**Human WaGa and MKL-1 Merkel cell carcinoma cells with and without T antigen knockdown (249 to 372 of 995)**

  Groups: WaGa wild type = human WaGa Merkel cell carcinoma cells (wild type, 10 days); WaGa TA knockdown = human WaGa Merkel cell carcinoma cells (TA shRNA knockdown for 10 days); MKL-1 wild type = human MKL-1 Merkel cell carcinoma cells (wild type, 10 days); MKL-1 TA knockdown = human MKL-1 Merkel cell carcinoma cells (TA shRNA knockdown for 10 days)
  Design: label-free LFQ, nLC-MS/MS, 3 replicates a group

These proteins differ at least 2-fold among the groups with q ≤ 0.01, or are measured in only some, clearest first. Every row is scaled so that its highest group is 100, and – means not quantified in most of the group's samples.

  Tubulin-specific chaperone E (TBCE) [Q15813]: WaGa wild type = 43, WaGa TA knockdown = 29, MKL-1 wild type = 88, MKL-1 TA knockdown = 100
  Flotillin-2 (FLOT2) [Q14254]: WaGa wild type = 31, WaGa TA knockdown = 40, MKL-1 wild type = 100, MKL-1 TA knockdown = 61
  Replication factor C subunit 5 (RFC5) [P40937]: WaGa wild type = 80, WaGa TA knockdown = 32, MKL-1 wild type = 75, MKL-1 TA knockdown = 100
  pre-rRNA 2'-O-ribose RNA methyltransferase FTSJ3 (FTSJ3) [Q8IY81]: WaGa wild type = 31, WaGa TA knockdown = 48, MKL-1 wild type = 73, MKL-1 TA knockdown = 100
  Spermidine synthase (SRM) [P19623]: WaGa wild type = 49, WaGa TA knockdown = 100, MKL-1 wild type = 39, MKL-1 TA knockdown = 41
  Ribose-phosphate pyrophosphokinase 2 (PRPS2) [P11908]: WaGa wild type = 78, WaGa TA knockdown = 38, MKL-1 wild type = 100, MKL-1 TA knockdown = 88
  Putative peptidyl-tRNA hydrolase PTRHD1 (PTRHD1) [Q6GMV3]: WaGa wild type = 92, WaGa TA knockdown = 100, MKL-1 wild type = 33, MKL-1 TA knockdown = 53
  Replication factor C subunit 4 (RFC4) [P35249]: WaGa wild type = 84, WaGa TA knockdown = 35, MKL-1 wild type = 88, MKL-1 TA knockdown = 100
  Trifunctional enzyme subunit beta, mitochondrial (HADHB) [P55084]: WaGa wild type = 93, WaGa TA knockdown = 100, MKL-1 wild type = 38, MKL-1 TA knockdown = 66
  Prostaglandin reductase 2 (PTGR2) [Q8N8N7]: WaGa wild type = 37, WaGa TA knockdown = 100, MKL-1 wild type = 25, MKL-1 TA knockdown = 37
  Queuosine 5'-phosphate N-glycosylase/hydrolase (QNG1) [Q5T6V5]: WaGa wild type = 43, WaGa TA knockdown = 37, MKL-1 wild type = 99, MKL-1 TA knockdown = 100
  Type 1 phosphatidylinositol 4,5-bisphosphate 4-phosphatase (PIP4P1) [Q86T03]: WaGa wild type = 68, WaGa TA knockdown = 100, MKL-1 wild type = 31, MKL-1 TA knockdown = 32
  Paraspeckle component 1 (PSPC1) [Q8WXF1]: WaGa wild type = 73, WaGa TA knockdown = 100, MKL-1 wild type = 40, MKL-1 TA knockdown = 47
  Transmembrane emp24 domain-containing protein 7 (TMED7) [Q9Y3B3]: WaGa wild type = 45, WaGa TA knockdown = 31, MKL-1 wild type = 100, MKL-1 TA knockdown = 74
  Parkinson disease protein 7 (PARK7) [Q99497]: WaGa wild type = 100, WaGa TA knockdown = 97, MKL-1 wild type = 40, MKL-1 TA knockdown = 45
  Long-chain-fatty-acid--CoA ligase 1 (ACSL1) [P33121]: WaGa wild type = 36, WaGa TA knockdown = 55, MKL-1 wild type = 84, MKL-1 TA knockdown = 100
  Stanniocalcin-2 (STC2) [O76061]: WaGa wild type = 100, WaGa TA knockdown = 29, MKL-1 wild type = 13, MKL-1 TA knockdown = 14
  Ras-related protein Rap-2b (RAP2B) [P61225]: WaGa wild type = 83, WaGa TA knockdown = 100, MKL-1 wild type = 66, MKL-1 TA knockdown = 33
  Acyl-coenzyme A thioesterase 13 (ACOT13) [Q9NPJ3]: WaGa wild type = 42, WaGa TA knockdown = 100, MKL-1 wild type = 31, MKL-1 TA knockdown = 23
  Bifunctional phosphoribosylaminoimidazole carboxylase/phosphoribosylaminoimidazole succinocarboxamide synthetase (PAICS) [P22234]: WaGa wild type = 81, WaGa TA knockdown = 44, MKL-1 wild type = 100, MKL-1 TA knockdown = 100
  Neutral alpha-glucosidase AB (GANAB) [Q14697]: WaGa wild type = 59, WaGa TA knockdown = 40, MKL-1 wild type = 100, MKL-1 TA knockdown = 83
  Aspartate--tRNA ligase, mitochondrial (DARS2) [Q6PI48]: WaGa wild type = 100, WaGa TA knockdown = 96, MKL-1 wild type = 44, MKL-1 TA knockdown = 39
  Podocalyxin (PODXL) [O00592]: WaGa wild type = 35, WaGa TA knockdown = 30, MKL-1 wild type = 100, MKL-1 TA knockdown = 60
  Poly(rC)-binding protein 4 (PCBP4) [P57723]: WaGa wild type = 31, WaGa TA knockdown = 80, MKL-1 wild type = 51, MKL-1 TA knockdown = 100
  Hepatoma-derived growth factor-related protein 2 (HDGFL2) [Q7Z4V5]: WaGa wild type = 75, WaGa TA knockdown = 100, MKL-1 wild type = 35, MKL-1 TA knockdown = 49
  Delta-1-pyrroline-5-carboxylate dehydrogenase, mitochondrial (ALDH4A1) [P30038]: WaGa wild type = 100, WaGa TA knockdown = 92, MKL-1 wild type = 35, MKL-1 TA knockdown = 36
  PEST proteolytic signal-containing nuclear protein (PCNP) [Q8WW12]: WaGa wild type = 80, WaGa TA knockdown = 100, MKL-1 wild type = 23, MKL-1 TA knockdown = 27
  Isovaleryl-CoA dehydrogenase, mitochondrial (IVD) [P26440]: WaGa wild type = 48, WaGa TA knockdown = 100, MKL-1 wild type = 30, MKL-1 TA knockdown = 28
  Inositol-3-phosphate synthase 1 (ISYNA1) [Q9NPH2]: WaGa wild type = 51, WaGa TA knockdown = 25, MKL-1 wild type = 86, MKL-1 TA knockdown = 100
  Puromycin-sensitive aminopeptidase (NPEPPS) [P55786]: WaGa wild type = 44, WaGa TA knockdown = 55, MKL-1 wild type = 98, MKL-1 TA knockdown = 100
  Dephospho-CoA kinase domain-containing protein (DCAKD) [Q8WVC6]: WaGa wild type = 37, WaGa TA knockdown = 50, MKL-1 wild type = 93, MKL-1 TA knockdown = 100
  Fatty acid-binding protein 5 (FABP5) [Q01469]: WaGa wild type = 100, WaGa TA knockdown = 49, MKL-1 wild type = 33, MKL-1 TA knockdown = 36
  DNA polymerase epsilon catalytic subunit A (POLE) [Q07864]: WaGa wild type = 47, WaGa TA knockdown = 24, MKL-1 wild type = 76, MKL-1 TA knockdown = 100
  SRA stem-loop-interacting RNA-binding protein, mitochondrial (SLIRP) [Q9GZT3]: WaGa wild type = 100, WaGa TA knockdown = 43, MKL-1 wild type = 44, MKL-1 TA knockdown = 30
  Adipocyte plasma membrane-associated protein (APMAP) [Q9HDC9]: WaGa wild type = 100, WaGa TA knockdown = 91, MKL-1 wild type = 46, MKL-1 TA knockdown = 41
  Contactin-2 (CNTN2) [Q02246]: WaGa wild type = –, WaGa TA knockdown = 26, MKL-1 wild type = 26, MKL-1 TA knockdown = 100
  L-lactate dehydrogenase B chain (LDHB) [P07195]: WaGa wild type = 47, WaGa TA knockdown = 44, MKL-1 wild type = 100, MKL-1 TA knockdown = 91
  cAMP-dependent protein kinase type I-alpha regulatory subunit (PRKAR1A) [P10644]: WaGa wild type = 100, WaGa TA knockdown = 88, MKL-1 wild type = 54, MKL-1 TA knockdown = 38
  Acetyl-CoA carboxylase 1 (ACACA) [Q13085]: WaGa wild type = 45, WaGa TA knockdown = 33, MKL-1 wild type = 92, MKL-1 TA knockdown = 100
  Thioredoxin domain-containing protein 5 (TXNDC5) [Q8NBS9]: WaGa wild type = 100, WaGa TA knockdown = 73, MKL-1 wild type = 91, MKL-1 TA knockdown = 41
  DNA topoisomerase 1 (TOP1) [P11387]: WaGa wild type = 79, WaGa TA knockdown = 100, MKL-1 wild type = 40, MKL-1 TA knockdown = 62
  Rho-associated protein kinase 1 (ROCK1) [Q13464]: WaGa wild type = 32, WaGa TA knockdown = 34, MKL-1 wild type = 41, MKL-1 TA knockdown = 100
  Radixin (RDX) [P35241]: WaGa wild type = 47, WaGa TA knockdown = 38, MKL-1 wild type = 87, MKL-1 TA knockdown = 100
  Huntingtin (HTT) [P42858]: WaGa wild type = 30, WaGa TA knockdown = 38, MKL-1 wild type = 92, MKL-1 TA knockdown = 100
  ADP-dependent glucokinase (ADPGK) [Q9BRR6]: WaGa wild type = 35, WaGa TA knockdown = 33, MKL-1 wild type = 100, MKL-1 TA knockdown = 64
  Xaa-Pro dipeptidase (PEPD) [P12955]: WaGa wild type = 75, WaGa TA knockdown = 100, MKL-1 wild type = 39, MKL-1 TA knockdown = 43
  NAD-dependent malic enzyme, mitochondrial (ME2) [P23368]: WaGa wild type = 100, WaGa TA knockdown = 51, MKL-1 wild type = 58, MKL-1 TA knockdown = 41
  Cochlin (COCH) [O43405]: WaGa wild type = 100, WaGa TA knockdown = 47, MKL-1 wild type = 92, MKL-1 TA knockdown = 28
  Myristoylated alanine-rich C-kinase substrate (MARCKS) [P29966]: WaGa wild type = 100, WaGa TA knockdown = 49, MKL-1 wild type = 20, MKL-1 TA knockdown = 19
  ELKS/Rab6-interacting/CAST family member 1 (ERC1) [Q8IUD2]: WaGa wild type = 53, WaGa TA knockdown = 31, MKL-1 wild type = 87, MKL-1 TA knockdown = 100
  Dolichol-phosphate mannosyltransferase subunit 1 (DPM1) [O60762]: WaGa wild type = 51, WaGa TA knockdown = 36, MKL-1 wild type = 92, MKL-1 TA knockdown = 100
  Alpha/beta hydrolase domain-containing protein 17B (ABHD17B) [Q5VST6]: WaGa wild type = 45, WaGa TA knockdown = 100, MKL-1 wild type = 34, MKL-1 TA knockdown = 33
  CTP synthase 2 (CTPS2) [Q9NRF8]: WaGa wild type = 31, WaGa TA knockdown = 28, MKL-1 wild type = 100, MKL-1 TA knockdown = 84
  Arylsulfatase B (ARSB) [P15848]: WaGa wild type = 56, WaGa TA knockdown = 100, MKL-1 wild type = 35, MKL-1 TA knockdown = 32
  Alpha-actinin-4 (ACTN4) [O43707]: WaGa wild type = 68, WaGa TA knockdown = 37, MKL-1 wild type = 100, MKL-1 TA knockdown = 73
  Epithelial cell adhesion molecule (EPCAM) [P16422]: WaGa wild type = 100, WaGa TA knockdown = 82, MKL-1 wild type = 38, MKL-1 TA knockdown = 30
  A-type potassium channel modulatory protein DPP6 (DPP6) [P42658]: WaGa wild type = 63, WaGa TA knockdown = 100, MKL-1 wild type = 44, MKL-1 TA knockdown = 36
  RUN domain-containing protein 3A (RUNDC3A) [Q59EK9]: WaGa wild type = 29, WaGa TA knockdown = 100, MKL-1 wild type = 57, MKL-1 TA knockdown = 64
  UPF0598 protein C8orf82 (C8orf82) [Q6P1X6]: WaGa wild type = 65, WaGa TA knockdown = 100, MKL-1 wild type = 47, MKL-1 TA knockdown = 29
  Msx2-interacting protein (SPEN) [Q96T58]: WaGa wild type = 34, WaGa TA knockdown = 37, MKL-1 wild type = 56, MKL-1 TA knockdown = 100
  Cyclin-dependent kinase 2 (CDK2) [P24941]: WaGa wild type = 78, WaGa TA knockdown = 37, MKL-1 wild type = 96, MKL-1 TA knockdown = 100
  Aldehyde dehydrogenase, mitochondrial (ALDH2) [P05091]: WaGa wild type = 54, WaGa TA knockdown = 41, MKL-1 wild type = 100, MKL-1 TA knockdown = 99
  Myosin-10 (MYH10) [P35580]: WaGa wild type = 53, WaGa TA knockdown = 42, MKL-1 wild type = 99, MKL-1 TA knockdown = 100
  Glycylpeptide N-tetradecanoyltransferase 1 (NMT1) [P30419]: WaGa wild type = 43, WaGa TA knockdown = 42, MKL-1 wild type = 100, MKL-1 TA knockdown = 98
  Jupiter microtubule associated homolog 1 (JPT1) [Q9UK76]: WaGa wild type = 100, WaGa TA knockdown = 23, MKL-1 wild type = 99, MKL-1 TA knockdown = 97
  NAD-dependent protein deacetylase sirtuin-2 (SIRT2) [Q8IXJ6]: WaGa wild type = 100, WaGa TA knockdown = 97, MKL-1 wild type = 51, MKL-1 TA knockdown = 37
  C-1-tetrahydrofolate synthase, cytoplasmic (MTHFD1) [P11586]: WaGa wild type = 100, WaGa TA knockdown = 45, MKL-1 wild type = 78, MKL-1 TA knockdown = 72
  Carboxypeptidase E (CPE) [P16870]: WaGa wild type = 85, WaGa TA knockdown = 100, MKL-1 wild type = 51, MKL-1 TA knockdown = 40
  CD9 antigen (CD9) [P21926]: WaGa wild type = 35, WaGa TA knockdown = 41, MKL-1 wild type = 70, MKL-1 TA knockdown = 100
  C2 domain-containing protein 5 (C2CD5) [Q86YS7]: WaGa wild type = 35, WaGa TA knockdown = 48, MKL-1 wild type = 93, MKL-1 TA knockdown = 100
  Cytochrome b-c1 complex subunit 8 (UQCRQ) [O14949]: WaGa wild type = 76, WaGa TA knockdown = 100, MKL-1 wild type = 39, MKL-1 TA knockdown = 38
  Receptor expression-enhancing protein 5 (REEP5) [Q00765]: WaGa wild type = 34, WaGa TA knockdown = 42, MKL-1 wild type = 100, MKL-1 TA knockdown = 86
  Transcription factor AP-2-beta (TFAP2B) [Q92481]: WaGa wild type = 88, WaGa TA knockdown = 100, MKL-1 wild type = 34, MKL-1 TA knockdown = 41
  Cell division cycle protein 27 homolog (CDC27) [P30260]: WaGa wild type = 36, WaGa TA knockdown = 34, MKL-1 wild type = 94, MKL-1 TA knockdown = 100
  Delta-aminolevulinic acid dehydratase (ALAD) [P13716]: WaGa wild type = 39, WaGa TA knockdown = 100, MKL-1 wild type = 35, MKL-1 TA knockdown = 26
  Reticulocalbin-1 (RCN1) [Q15293]: WaGa wild type = 100, WaGa TA knockdown = 73, MKL-1 wild type = 88, MKL-1 TA knockdown = 35
  DNA (cytosine-5)-methyltransferase 1 (DNMT1) [P26358]: WaGa wild type = 100, WaGa TA knockdown = 41, MKL-1 wild type = 93, MKL-1 TA knockdown = 92
  Phosphatidate cytidylyltransferase 2 (CDS2) [O95674]: WaGa wild type = 98, WaGa TA knockdown = 100, MKL-1 wild type = 72, MKL-1 TA knockdown = 28
  Solute carrier family 25 member 33 (SLC25A33) [Q9BSK2]: WaGa wild type = 100, WaGa TA knockdown = 57, MKL-1 wild type = 32, MKL-1 TA knockdown = 28
  YLP motif-containing protein 1 (YLPM1) [P49750]: WaGa wild type = 89, WaGa TA knockdown = 100, MKL-1 wild type = 31, MKL-1 TA knockdown = 34
  Thioredoxin-related transmembrane protein 1 (TMX1) [Q9H3N1]: WaGa wild type = 90, WaGa TA knockdown = 100, MKL-1 wild type = 49, MKL-1 TA knockdown = 42
  Mitochondrial dicarboxylate carrier (SLC25A10) [Q9UBX3]: WaGa wild type = 57, WaGa TA knockdown = 37, MKL-1 wild type = 100, MKL-1 TA knockdown = 60
  GrpE protein homolog 2, mitochondrial (GRPEL2) [Q8TAA5]: WaGa wild type = 100, WaGa TA knockdown = –, MKL-1 wild type = 37, MKL-1 TA knockdown = 23
  Dysferlin (DYSF) [O75923]: WaGa wild type = 34, WaGa TA knockdown = 100, MKL-1 wild type = –, MKL-1 TA knockdown = –
  Trifunctional purine biosynthetic protein adenosine-3 (GART) [P22102]: WaGa wild type = 78, WaGa TA knockdown = 41, MKL-1 wild type = 94, MKL-1 TA knockdown = 100
  Signal peptide peptidase (HM13) [Q8TCT9]: WaGa wild type = 90, WaGa TA knockdown = 100, MKL-1 wild type = 50, MKL-1 TA knockdown = 33
  Protein RER1 (RER1) [O15258]: WaGa wild type = 100, WaGa TA knockdown = 82, MKL-1 wild type = 32, MKL-1 TA knockdown = 33
  La-related protein 4 (LARP4) [Q71RC2]: WaGa wild type = 100, WaGa TA knockdown = 45, MKL-1 wild type = 26, MKL-1 TA knockdown = 30
  Presequence protease, mitochondrial (PITRM1) [Q5JRX3]: WaGa wild type = 59, WaGa TA knockdown = 100, MKL-1 wild type = 38, MKL-1 TA knockdown = 52
  Cysteine desulfurase (NFS1) [Q9Y697]: WaGa wild type = 100, WaGa TA knockdown = 85, MKL-1 wild type = 45, MKL-1 TA knockdown = 32
  Alpha-aminoadipic semialdehyde dehydrogenase (ALDH7A1) [P49419]: WaGa wild type = 42, WaGa TA knockdown = 38, MKL-1 wild type = 100, MKL-1 TA knockdown = 100
  Replication factor C subunit 1 (RFC1) [P35251]: WaGa wild type = 81, WaGa TA knockdown = 36, MKL-1 wild type = 81, MKL-1 TA knockdown = 100
  Single-stranded DNA-binding protein, mitochondrial (SSBP1) [Q04837]: WaGa wild type = 89, WaGa TA knockdown = 100, MKL-1 wild type = 45, MKL-1 TA knockdown = 34
  Lysosomal phospholipase A and acyltransferase (PLA2G15) [Q8NCC3]: WaGa wild type = 54, WaGa TA knockdown = 100, MKL-1 wild type = 35, MKL-1 TA knockdown = 34
  Phosphatidylinositol 5-phosphate 4-kinase type-2 alpha (PIP4K2A) [P48426]: WaGa wild type = 22, WaGa TA knockdown = 31, MKL-1 wild type = 80, MKL-1 TA knockdown = 100
  Ras-related protein Rab-23 (RAB23) [Q9ULC3]: WaGa wild type = 87, WaGa TA knockdown = 29, MKL-1 wild type = 100, MKL-1 TA knockdown = 60
  Branched-chain-amino-acid aminotransferase, mitochondrial (BCAT2) [O15382]: WaGa wild type = 73, WaGa TA knockdown = 100, MKL-1 wild type = 51, MKL-1 TA knockdown = 42
  RNA polymerase II-associated protein 1 (RPAP1) [Q9BWH6]: WaGa wild type = 32, WaGa TA knockdown = 30, MKL-1 wild type = 64, MKL-1 TA knockdown = 100
  Very-long-chain 3-oxoacyl-CoA reductase (HSD17B12) [Q53GQ0]: WaGa wild type = 100, WaGa TA knockdown = 73, MKL-1 wild type = 81, MKL-1 TA knockdown = 40
  Protein-arginine deiminase type-2 (PADI2) [Q9Y2J8]: WaGa wild type = 38, WaGa TA knockdown = 83, MKL-1 wild type = 59, MKL-1 TA knockdown = 100
  Mitochondrial adenyl nucleotide antiporter SLC25A24 (SLC25A24) [Q6NUK1]: WaGa wild type = 38, WaGa TA knockdown = 45, MKL-1 wild type = 100, MKL-1 TA knockdown = 57
  Transmembrane prolyl 4-hydroxylase (P4HTM) [Q9NXG6]: WaGa wild type = 92, WaGa TA knockdown = 100, MKL-1 wild type = 43, MKL-1 TA knockdown = 29
  1-phosphatidylinositol 4,5-bisphosphate phosphodiesterase beta-3 (PLCB3) [Q01970]: WaGa wild type = 30, WaGa TA knockdown = 21, MKL-1 wild type = 90, MKL-1 TA knockdown = 100
  Adenosine 5'-monophosphoramidase HINT3 (HINT3) [Q9NQE9]: WaGa wild type = 81, WaGa TA knockdown = 100, MKL-1 wild type = 36, MKL-1 TA knockdown = 44
  DNA polymerase alpha catalytic subunit (POLA1) [P09884]: WaGa wild type = 55, WaGa TA knockdown = 24, MKL-1 wild type = 100, MKL-1 TA knockdown = 80
  Protein-L-isoaspartate(D-aspartate) O-methyltransferase (PCMT1) [P22061]: WaGa wild type = 78, WaGa TA knockdown = 100, MKL-1 wild type = 39, MKL-1 TA knockdown = 46
  Glutaryl-CoA dehydrogenase, mitochondrial (GCDH) [Q92947]: WaGa wild type = 68, WaGa TA knockdown = 100, MKL-1 wild type = 35, MKL-1 TA knockdown = 44
  Malonate--CoA ligase ACSF3, mitochondrial (ACSF3) [Q4G176]: WaGa wild type = 46, WaGa TA knockdown = 100, MKL-1 wild type = 40, MKL-1 TA knockdown = 42
  Sister chromatid cohesion protein DCC1 (DSCC1) [Q9BVC3]: WaGa wild type = 41, WaGa TA knockdown = 23, MKL-1 wild type = 49, MKL-1 TA knockdown = 100
  PC4 and SFRS1-interacting protein (PSIP1) [O75475]: WaGa wild type = 100, WaGa TA knockdown = 73, MKL-1 wild type = 44, MKL-1 TA knockdown = 62
  Adipose-secreted signaling protein (ADISSP) [Q9GZN8]: WaGa wild type = 100, WaGa TA knockdown = 28, MKL-1 wild type = 19, MKL-1 TA knockdown = 16
  Septin-5 (SEPTIN5) [Q99719]: WaGa wild type = 39, WaGa TA knockdown = 45, MKL-1 wild type = 93, MKL-1 TA knockdown = 100
  Zinc finger Ran-binding domain-containing protein 2 (ZRANB2) [O95218]: WaGa wild type = 86, WaGa TA knockdown = 100, MKL-1 wild type = 33, MKL-1 TA knockdown = 57
  Mitochondrial import inner membrane translocase subunit TIM44 (TIMM44) [O43615]: WaGa wild type = 100, WaGa TA knockdown = 91, MKL-1 wild type = 55, MKL-1 TA knockdown = 43
  Transcription factor AP-2-alpha (TFAP2A) [P05549]: WaGa wild type = 100, WaGa TA knockdown = 93, MKL-1 wild type = 59, MKL-1 TA knockdown = 37
  DNA-binding protein SATB1 (SATB1) [Q01826]: WaGa wild type = 34, WaGa TA knockdown = 28, MKL-1 wild type = 99, MKL-1 TA knockdown = 100
  Phosphatidate cytidylyltransferase, mitochondrial (TAMM41) [Q96BW9]: WaGa wild type = 49, WaGa TA knockdown = 100, MKL-1 wild type = 40, MKL-1 TA knockdown = 34
  DNA mismatch repair protein Msh6 (MSH6) [P52701]: WaGa wild type = 80, WaGa TA knockdown = 46, MKL-1 wild type = 80, MKL-1 TA knockdown = 100
  Plastin-3 (PLS3) [P13797]: WaGa wild type = 49, WaGa TA knockdown = 35, MKL-1 wild type = 100, MKL-1 TA knockdown = 87
  Fanconi anemia group I protein (FANCI) [Q9NVI1]: WaGa wild type = 69, WaGa TA knockdown = 29, MKL-1 wild type = 100, MKL-1 TA knockdown = 86
  RNA-binding protein 14 (RBM14) [Q96PK6]: WaGa wild type = 68, WaGa TA knockdown = 100, MKL-1 wild type = 42, MKL-1 TA knockdown = 50
  Regulatory-associated protein of mTOR (RPTOR) [Q8N122]: WaGa wild type = 41, WaGa TA knockdown = 36, MKL-1 wild type = 100, MKL-1 TA knockdown = 92
  Importin-9 (IPO9) [Q96P70]: WaGa wild type = 71, WaGa TA knockdown = 41, MKL-1 wild type = 98, MKL-1 TA knockdown = 100
  Cytosolic endo-beta-N-acetylglucosaminidase (ENGASE) [Q8NFI3]: WaGa wild type = 32, WaGa TA knockdown = 100, MKL-1 wild type = –, MKL-1 TA knockdown = –